Title: Protein levels in human HEK293 cells lacking complex IV or ATP synthase subunits, with and without alternative oxidase (rows 1–223 of 894)

HEK293 cells were compared with single-cell knockout clones lacking either both COX4 isoforms (COX4I1/COX4I2) or COX6B1, which disrupt early and late assembly of cytochrome c oxidase (complex IV), or ATP5F1B, the beta catalytic subunit of ATP synthase (complex V). Each line was also grown stably expressing the alternative oxidase (AOX) of Aspergillus nidulans. AOX passes electrons from ubiquinol straight to oxygen, so it restores electron flow in cells that lack complex IV but cannot replace ATP synthase. All cells were cultured with uridine, which supports growth of respiration-deficient cells.

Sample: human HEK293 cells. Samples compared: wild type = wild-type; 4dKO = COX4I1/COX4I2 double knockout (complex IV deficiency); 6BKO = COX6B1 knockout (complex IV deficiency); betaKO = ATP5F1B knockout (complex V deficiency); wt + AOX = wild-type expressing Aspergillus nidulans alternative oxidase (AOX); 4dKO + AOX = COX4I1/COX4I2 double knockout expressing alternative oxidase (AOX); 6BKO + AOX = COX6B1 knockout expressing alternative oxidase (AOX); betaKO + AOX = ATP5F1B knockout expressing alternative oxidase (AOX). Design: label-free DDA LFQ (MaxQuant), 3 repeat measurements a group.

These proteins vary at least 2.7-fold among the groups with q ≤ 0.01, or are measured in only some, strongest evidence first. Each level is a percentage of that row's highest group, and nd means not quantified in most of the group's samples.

gene,protein,wild type,4dKO,6BKO,betaKO,wt + AOX,4dKO + AOX,6BKO + AOX,betaKO + AOX
ATP5F1B,"ATP synthase F(1) complex subunit beta, mitochondrial",100,98,87,<1,96,91,82,<1
FLNC,Filamin-C,<1,100,1,43,<1,31,1,17
MT-CO2,Cytochrome c oxidase subunit 2,100,<1,<1,9,92,5,19,8
ATP5F1A,"ATP synthase F(1) complex subunit alpha, mitochondrial",100,94,84,3,95,92,77,1
ATP5PD,"ATP synthase peripheral stalk subunit d, mitochondrial",100,71,74,<1,89,79,76,<1
ATP5PO,"ATP synthase peripheral stalk subunit OSCP, mitochondrial",100,94,83,<1,98,87,83,<1
ATP5MF,"ATP synthase F(0) complex subunit f, mitochondrial",100,91,75,2,95,79,89,1
CCN1,CCN family member 1,nd,100,5,9,<1,16,<1,37
CSRP1,Cysteine and glycine-rich protein 1,5,65,50,92,<1,63,55,100
ANXA1,Annexin A1,5,92,84,75,2,90,76,100
MYOF,Myoferlin,<1,100,<1,66,1,37,1,23
ATP5PF,"ATP synthase peripheral stalk subunit F6, mitochondrial",100,93,82,4,100,82,87,3
LGALS1,Galectin-1,2,89,17,21,4,100,29,19
ATP5MG,"ATP synthase F(0) complex subunit g, mitochondrial",100,88,82,8,94,94,80,4
MT-CO3,Cytochrome c oxidase subunit 3,98,<1,nd,1,100,<1,4,1
ITGA1,Integrin alpha-1,5,19,43,62,<1,11,75,100
LMO7,LIM domain only protein 7,3,100,36,61,2,73,34,63
COX5A,"Cytochrome c oxidase subunit 5A, mitochondrial",98,1,57,51,100,1,64,35
NDUFB9,NADH dehydrogenase [ubiquinone] 1 beta subcomplex subunit 9,100,10,8,4,94,64,61,3
COX6A1,"Cytochrome c oxidase subunit 6A1, mitochondrial",100,nd,nd,9,84,3,2,7
MRC2,C-type mannose receptor 2,3,60,13,100,2,18,16,30
CD44,CD44 antigen,8,100,24,84,1,79,17,51
KRT19,"Keratin, type I cytoskeletal 19",32,100,23,75,7,99,31,86
PSMD5,26S proteasome non-ATPase regulatory subunit 5,11,94,62,27,7,100,44,19
NDUFB8,"NADH dehydrogenase [ubiquinone] 1 beta subcomplex subunit 8, mitochondrial",100,12,8,3,96,71,63,2
CA2,Carbonic anhydrase 2,100,10,21,7,31,8,23,8
MCAM,Cell surface glycoprotein MUC18,14,100,12,52,3,49,24,44
HMOX1,Heme oxygenase 1,5,66,12,25,10,100,14,15
NDUFA12,NADH dehydrogenase [ubiquinone] 1 alpha subcomplex subunit 12,100,9,12,5,96,72,60,4
DDX28,Probable ATP-dependent RNA helicase DDX28,100,2,nd,9,58,27,8,nd
MT-ATP8,ATP synthase F(0) complex subunit 8,72,31,65,nd,100,89,68,2
MELTF,Melanotransferrin,1,100,2,8,nd,40,12,12
ANXA3,Annexin A3,15,84,59,81,9,76,66,100
MOXD1,DBH-like monooxygenase protein 1,35,70,50,88,5,61,78,100
NDUFS4,"NADH dehydrogenase [ubiquinone] iron-sulfur protein 4, mitochondrial",100,13,13,8,94,62,63,9
ATL3,Atlastin-3,23,100,32,43,13,97,26,47
NDUFV1,"NADH dehydrogenase [ubiquinone] flavoprotein 1, mitochondrial",100,18,15,16,91,69,59,11
GPRC5A,Retinoic acid-induced protein 3,5,100,19,59,nd,76,28,63
GLA,Alpha-galactosidase A,76,34,26,38,100,33,20,9
ATP5F1EP2/ATP5F1E,"ATP synthase subunit epsilon-like protein, mitochondrial",100,83,78,15,94,91,63,7
UACA,Uveal autoantigen with coiled-coil domains and ankyrin repeats,16,100,15,61,6,69,21,36
ANXA2,Annexin A2,19,100,42,67,14,77,46,61
NDUFS5,NADH dehydrogenase [ubiquinone] iron-sulfur protein 5,100,19,19,14,98,60,67,2
MGME1,Mitochondrial genome maintenance exonuclease 1,100,2,nd,nd,41,3,nd,2
S100A10,Protein S100-A10,16,100,34,64,11,69,39,61
COX6B1,Cytochrome c oxidase subunit 6B1,93,27,nd,42,100,45,nd,11
FN1,Fibronectin,5,100,4,27,3,23,2,12
AHNAK,Neuroblast differentiation-associated protein AHNAK,25,100,39,63,14,81,36,66
NDUFC2/NDUFC2-KCTD14,NADH dehydrogenase [ubiquinone] 1 subunit C2,92,30,21,7,90,100,60,nd
ASS1,Argininosuccinate synthase,7,58,54,100,4,33,33,77
NDUFA4,Cytochrome c oxidase subunit NDUFA4,100,5,9,12,91,11,6,5
NDRG1,Protein NDRG1,100,13,32,18,56,10,11,18
FHL2,Four and a half LIM domains protein 2,6,75,21,100,4,69,19,31
COQ8B,"Atypical kinase COQ8B, mitochondrial",100,46,42,44,89,5,22,3
EPPK1,Epiplakin,23,33,34,100,13,28,22,74
SULT1A1/SULT1A2,Sulfotransferase 1A1,15,12,38,52,22,12,65,100
NME4,"Nucleoside diphosphate kinase, mitochondrial",100,nd,nd,nd,nd,nd,1,nd
HSP90AB4P,Putative heat shock protein HSP 90-beta 4,nd,nd,nd,nd,100,nd,90,2
SYNM,Synemin,2,5,100,10,nd,7,44,13
RPUSD3,Mitochondrial mRNA pseudouridine synthase RPUSD3,100,45,34,29,71,57,47,5
CRABP2,Cellular retinoic acid-binding protein 2,nd,100,nd,12,nd,71,5,5
KLC3,Kinesin light chain 3,12,100,44,77,15,96,60,79
GSN,Gelsolin,10,100,46,80,11,63,56,79
NDUFS1,"NADH-ubiquinone oxidoreductase 75 kDa subunit, mitochondrial",100,14,15,18,96,68,60,10
LGMN,Legumain,100,81,55,87,59,47,22,7
NDUFA7,NADH dehydrogenase [ubiquinone] 1 alpha subcomplex subunit 7,100,nd,5,nd,84,59,40,nd
HSPB1,Heat shock protein beta-1,nd,100,34,33,nd,53,64,11
KHDRBS3,"KH domain-containing, RNA-binding, signal transduction-associated protein 3",100,35,41,31,79,13,3,39
COX7A2,"Cytochrome c oxidase subunit 7A2, mitochondrial",100,nd,nd,18,89,nd,25,13
FAR1,Fatty acyl-CoA reductase 1,100,35,21,20,71,36,34,8
CNN2,Calponin-2,12,91,45,99,16,100,50,57
COX6C,Cytochrome c oxidase subunit 6C,100,nd,5,15,94,nd,31,nd
CD109,CD109 antigen,26,77,55,100,16,60,75,88
PPP1R13L,RelA-associated inhibitor,5,100,6,45,4,51,7,13
SLC2A3/SLC2A14,"Solute carrier family 2, facilitated glucose transporter member 3",11,65,90,55,31,65,100,70
SERPINB9,Serpin B9,13,40,9,10,10,100,9,10
FLNA,Filamin-A,18,56,33,100,20,40,27,46
NDUFB5,"NADH dehydrogenase [ubiquinone] 1 beta subcomplex subunit 5, mitochondrial",81,33,30,28,100,89,69,14
ATP5F1C,"ATP synthase F(1) complex subunit gamma, mitochondrial",100,92,77,20,98,89,73,12
COX5B,"Cytochrome c oxidase subunit 5B, mitochondrial",100,16,12,16,86,31,42,13
KRT8,"Keratin, type II cytoskeletal 8",24,92,31,100,17,69,34,69
NDUFB7,NADH dehydrogenase [ubiquinone] 1 beta subcomplex subunit 7,100,20,13,12,100,78,62,7
NDUFA13,NADH dehydrogenase [ubiquinone] 1 alpha subcomplex subunit 13,100,29,31,34,98,92,69,13
NDUFA10,"NADH dehydrogenase [ubiquinone] 1 alpha subcomplex subunit 10, mitochondrial",95,24,30,14,100,73,64,8
GLUL,Glutamine synthetase,39,44,100,19,43,41,91,5
TMEM59,Transmembrane protein 59,64,13,6,35,100,43,53,26
MRPL3,Large ribosomal subunit protein uL3m,100,20,32,21,94,54,48,11
NDUFA8,NADH dehydrogenase [ubiquinone] 1 alpha subcomplex subunit 8,94,40,33,31,100,78,59,16
NDUFS6,"NADH dehydrogenase [ubiquinone] iron-sulfur protein 6, mitochondrial",100,9,15,17,94,57,65,16
GRPEL2,"GrpE protein homolog 2, mitochondrial",69,33,96,91,83,11,49,100
ARSA,Arylsulfatase A,20,100,24,47,19,93,31,74
ANXA4,Annexin A4,22,86,51,58,18,56,52,100
HMGCS1,"Hydroxymethylglutaryl-CoA synthase, cytoplasmic",82,28,46,38,100,32,77,12
ENPEP,Glutamyl aminopeptidase,9,100,16,33,24,95,nd,50
NDUFB4,NADH dehydrogenase [ubiquinone] 1 beta subcomplex subunit 4,97,27,29,14,100,78,71,nd
ITGAV,Integrin alpha-V,29,87,28,100,16,66,39,66
RBP7,Retinoid-binding protein 7,11,73,22,32,nd,100,36,42
CPT1A,"Carnitine O-palmitoyltransferase 1, liver isoform",24,100,46,52,15,84,44,71
ATP5F1D,"ATP synthase F(1) complex subunit delta, mitochondrial",100,99,88,23,93,94,87,12
PBXIP1,Pre-B-cell leukemia transcription factor-interacting protein 1,21,29,31,39,9,24,28,100
PDLIM3,PDZ and LIM domain protein 3,19,100,30,86,16,82,37,67
MGARP,Protein MGARP,nd,64,27,33,9,100,41,51
HELLS,Lymphoid-specific helicase,92,51,56,46,100,70,78,12
NEXN,Nexilin,2,85,17,98,13,28,10,100
NDUFV2,"NADH dehydrogenase [ubiquinone] flavoprotein 2, mitochondrial",100,21,22,26,92,65,62,18
JUN,Transcription factor Jun,19,74,71,55,13,41,40,100
MAN2B1,Lysosomal alpha-mannosidase,32,76,67,72,25,70,76,100
SLC1A3,Excitatory amino acid transporter 1,90,12,31,16,100,13,27,19
CDK5RAP1,Mitochondrial tRNA methylthiotransferase CDK5RAP1,63,24,26,32,100,29,28,10
NFKB2,Nuclear factor NF-kappa-B p100 subunit,5,100,28,34,7,100,31,23
SVIL,Supervillin,22,100,54,83,10,61,43,83
L1RE1,LINE-1 retrotransposable element ORF1 protein,36,60,nd,8,49,100,9,10
CMC1,COX assembly mitochondrial protein homolog,77,80,38,29,100,92,70,12
SP100,Nuclear autoantigen Sp-100,nd,53,nd,30,nd,100,7,27
NDUFB10,NADH dehydrogenase [ubiquinone] 1 beta subcomplex subunit 10,92,46,37,36,100,89,74,14
MT-ND4,NADH-ubiquinone oxidoreductase chain 4,100,20,23,nd,89,71,69,11
CTSZ,Cathepsin Z,20,100,42,48,14,96,51,63
NDUFA2,NADH dehydrogenase [ubiquinone] 1 alpha subcomplex subunit 2,89,9,15,21,100,69,64,15
TELO2,Telomere length regulation protein TEL2 homolog,100,18,38,35,62,44,47,10
FADS1,Acyl-CoA (8-3)-desaturase,93,68,16,40,89,100,46,15
IFITM3,Interferon-induced transmembrane protein 3,37,48,12,18,91,100,50,31
INPPL1,"Phosphatidylinositol 3,4,5-trisphosphate 5-phosphatase 2",17,100,47,37,11,68,51,47
MAPK13,Mitogen-activated protein kinase 13,nd,100,37,nd,13,87,50,nd
RBM3,RNA-binding protein 3,68,46,31,48,100,79,50,16
FTL,Ferritin light chain,25,18,37,32,50,40,100,90
ATP5ME,"ATP synthase F(0) complex subunit e, mitochondrial",94,94,87,13,100,96,92,12
CALD1,Caldesmon,22,99,58,100,26,73,50,83
NEFM,Neurofilament medium polypeptide,6,76,65,nd,nd,nd,100,nd
TSPYL1,Testis-specific Y-encoded-like protein 1,49,8,6,14,100,19,24,6
GUSB,Beta-glucuronidase,25,63,68,76,21,55,100,92
COL4A2,Collagen alpha-2(IV) chain,21,100,24,79,22,76,24,65
CYP2S1,Cytochrome P450 2S1,10,100,14,48,13,49,4,74
ATP5PB,"ATP synthase peripheral stalk subunit b, mitochondrial",100,84,75,3,92,87,69,16
TPM4,Tropomyosin alpha-4 chain,30,85,64,100,26,58,57,81
NSUN4,5-cytosine rRNA methyltransferase NSUN4,83,69,57,35,100,70,55,9
NUCB1,Nucleobindin-1,72,25,21,52,100,49,46,46
TPM1,Tropomyosin alpha-1 chain,32,100,55,97,25,52,46,79
GANAB,Neutral alpha-glucosidase AB,38,67,46,79,30,57,45,100
NDUFA3,NADH dehydrogenase [ubiquinone] 1 alpha subcomplex subunit 3,81,48,26,33,100,76,55,11
OCIAD2,OCIA domain-containing protein 2,25,60,19,67,23,100,48,19
COX7C,"Cytochrome c oxidase subunit 7C, mitochondrial",100,nd,11,nd,91,16,36,8
MT-ND1,NADH-ubiquinone oxidoreductase chain 1,100,21,18,10,100,70,55,8
KRT18,"Keratin, type I cytoskeletal 18",23,93,37,100,21,65,39,67
MRPL19,Large ribosomal subunit protein bL19m,95,31,40,40,100,63,60,23
DLD,"Dihydrolipoyl dehydrogenase, mitochondrial",96,39,26,39,100,83,66,42
MRPL40,Large ribosomal subunit protein mL40,100,41,44,41,99,62,53,25
ACADVL,"Very long-chain specific acyl-CoA dehydrogenase, mitochondrial",29,87,63,100,24,58,49,96
NDUFB1,NADH dehydrogenase [ubiquinone] 1 beta subcomplex subunit 1,100,40,47,30,96,84,71,12
SCARB2,Lysosome membrane protein 2,28,52,48,64,24,44,53,100
NES,Nestin,nd,61,nd,100,nd,5,11,53
TRMT6,tRNA (adenine(58)-N(1))-methyltransferase non-catalytic subunit TRM6,89,63,17,55,100,57,15,38
ITGA5,Integrin alpha-5,30,66,61,70,21,56,59,100
MRPS18A,Large ribosomal subunit protein mL66,100,29,39,34,95,59,59,19
H6PD,GDH/6PGL endoplasmic bifunctional protein,9,76,23,46,8,39,34,100
ETFDH,"Electron transfer flavoprotein-ubiquinone oxidoreductase, mitochondrial",100,15,10,45,95,42,42,66
NDFIP1,NEDD4 family-interacting protein 1,62,7,15,24,100,19,48,20
SLC17A5,Sialin,39,61,64,70,20,56,67,100
RASA2,Ras GTPase-activating protein 2,20,14,49,97,25,14,100,88
SCIN,Scinderin,27,72,51,33,30,90,100,36
CCN2,CCN family member 2,nd,100,5,68,nd,31,19,57
MRPL38,Large ribosomal subunit protein mL38,100,36,42,38,94,58,56,24
MRPL41,Large ribosomal subunit protein mL41,97,31,42,40,100,55,51,22
SERPINB2,Plasminogen activator inhibitor 2,nd,100,nd,8,nd,6,nd,3
MRPL47,Large ribosomal subunit protein uL29m,100,36,43,41,90,61,57,23
WDR6,tRNA (34-2'-O)-methyltransferase regulator WDR6,100,10,51,45,91,35,55,14
MRPS14,Small ribosomal subunit protein uS14m,73,28,32,37,100,53,52,20
GTPBP10,GTP-binding protein 10,90,11,7,11,100,59,40,nd
C11orf54,Ester hydrolase C11orf54,41,100,58,13,37,92,58,25
COQ7,"NADPH-dependent 3-demethoxyubiquinone 3-hydroxylase, mitochondrial",100,39,36,52,71,20,36,60
OPTN,Optineurin,12,73,41,64,20,100,87,67
DNASE2,Deoxyribonuclease-2-alpha,33,56,52,57,26,65,60,100
TAGLN2,Transgelin-2,35,97,96,100,30,89,94,93
SDHAF2,"Succinate dehydrogenase assembly factor 2, mitochondrial",54,63,100,89,79,21,49,76
HEXB,Beta-hexosaminidase subunit beta,32,41,57,68,30,43,69,100
SCD,Stearoyl-CoA desaturase,100,20,18,19,93,29,35,nd
COA3,"Cytochrome c oxidase assembly factor 3 homolog, mitochondrial",70,67,45,46,76,100,60,23
SLC44A2,Choline transporter-like protein 2,nd,46,39,46,nd,19,34,100
MRPS9,Small ribosomal subunit protein uS9m,89,29,39,46,100,53,52,25
GAA,Lysosomal alpha-glucosidase,33,88,60,96,30,61,56,100
EXD2,Exonuclease 3'-5' domain-containing protein 2,95,45,31,44,100,28,9,34
CTSB,Cathepsin B,32,100,57,82,23,82,56,77
ADAMTS1,A disintegrin and metalloproteinase with thrombospondin motifs 1,25,77,89,8,26,36,100,85
NDUFS8,"NADH dehydrogenase [ubiquinone] iron-sulfur protein 8, mitochondrial",100,31,29,44,83,63,51,47
NDUFB3,NADH dehydrogenase [ubiquinone] 1 beta subcomplex subunit 3,95,61,46,47,100,89,79,25
MRPL55,Large ribosomal subunit protein mL55,100,35,40,36,96,60,49,21
MRPS7,Small ribosomal subunit protein uS7m,98,30,36,44,100,62,54,23
PLAUR,Urokinase plasminogen activator surface receptor,15,100,nd,61,8,61,18,45
ULBP2/RAET1L/RAET1G,UL16-binding protein 2,31,76,50,81,15,70,64,100
PDLIM7,PDZ and LIM domain protein 7,15,42,31,100,17,33,24,51
TPBG,Trophoblast glycoprotein,45,48,55,69,25,41,53,100
SPINT2,Kunitz-type protease inhibitor 2,52,59,10,46,41,100,39,51
SPECC1,Cytospin-B,18,72,34,86,20,55,36,100
COQ5,"2-methoxy-6-polyprenyl-1,4-benzoquinol methylase, mitochondrial",100,7,9,18,83,16,24,14
SELENOH,Selenoprotein H,19,100,68,55,24,80,47,80
TIMM8B,Mitochondrial import inner membrane translocase subunit Tim8 B,80,74,37,51,89,100,55,18
MRPL17,Large ribosomal subunit protein bL17m,100,39,44,40,99,69,62,25
ERAP2,Endoplasmic reticulum aminopeptidase 2,12,38,35,67,28,36,66,100
EGFR,Epidermal growth factor receptor,39,100,40,64,11,91,54,59
ENO2,Gamma-enolase,30,62,72,61,29,74,100,72
MRPL49,Large ribosomal subunit protein mL49,100,37,44,38,99,63,58,25
ARMCX3,Armadillo repeat-containing X-linked protein 3,37,39,22,21,100,68,22,23
MRPS30,Large ribosomal subunit protein mL65,100,31,41,36,85,56,55,23
GPX4,Phospholipid hydroperoxide glutathione peroxidase GPX4,25,41,69,34,24,58,100,42
STC2,Stanniocalcin-2,nd,15,19,19,9,nd,7,100
PYCR1,"Pyrroline-5-carboxylate reductase 1, mitochondrial",91,28,100,32,40,16,44,40
HEXA,Beta-hexosaminidase subunit alpha,28,51,43,64,28,48,52,100
TSPYL2,Testis-specific Y-encoded-like protein 2,34,nd,11,12,100,16,13,14
MRPL14,Large ribosomal subunit protein uL14m,91,35,46,41,100,71,62,22
DSP,Desmoplakin,59,71,58,100,29,60,48,78
CSRP2,Cysteine and glycine-rich protein 2,27,100,100,82,28,70,98,61
MRPL28,Large ribosomal subunit protein bL28m,100,33,41,34,81,50,58,20
SEPTIN10,Septin-10,22,100,66,62,20,81,83,47
CCDC88A,Girdin,27,100,47,42,8,43,63,29
RHOB,Rho-related GTP-binding protein RhoB,17,67,82,44,19,34,48,100
CLU,Clusterin,15,100,42,80,10,57,62,86
ATF3,Cyclic AMP-dependent transcription factor ATF-3,12,85,50,52,nd,39,22,100
MRPS23,Small ribosomal subunit protein mS23,100,29,40,39,99,49,51,25
CYP51A1,Lanosterol 14-alpha demethylase,83,62,50,66,100,73,56,24
MYH9,Myosin-9,38,88,55,100,36,62,43,100
ZYX,Zyxin,26,93,60,100,29,76,55,79
GPT2,Alanine aminotransferase 2,79,35,7,100,22,nd,nd,48
SERPINH1,Serpin H1,41,96,47,95,35,77,48,100
MRPL30,Large ribosomal subunit protein uL30m,100,29,39,33,96,56,51,23

The targeted complexes collapse where expected: ATP synthase subunits fall to near zero only in the ATP5F1B knockout, and MT-CO2, MT-CO3 and COX6A1 are nearly lost in both complex IV knockouts, while COX5A persists at about half its peak level in the COX6B1 knockout but not in the COX4 knockout. Complex I subunits such as NDUFB8, NDUFB9 and NDUFA12 drop to about a tenth of their peak in all three knockouts and return to roughly 60–70% with AOX in the complex IV knockouts but not in the ATP5F1B knockout; the mitochondrial ribosomal protein MRPL28 follows a milder version of the same pattern. Each knockout is a separate clone and the AOX lines derive from those clones, so large shifts in non-mitochondrial proteins such as FLNC, MYOF or CCN1 may reflect clonal background rather than the OXPHOS defect. The three replicates per group are technical repeats of one sample, so they do not capture biological variation between cultures.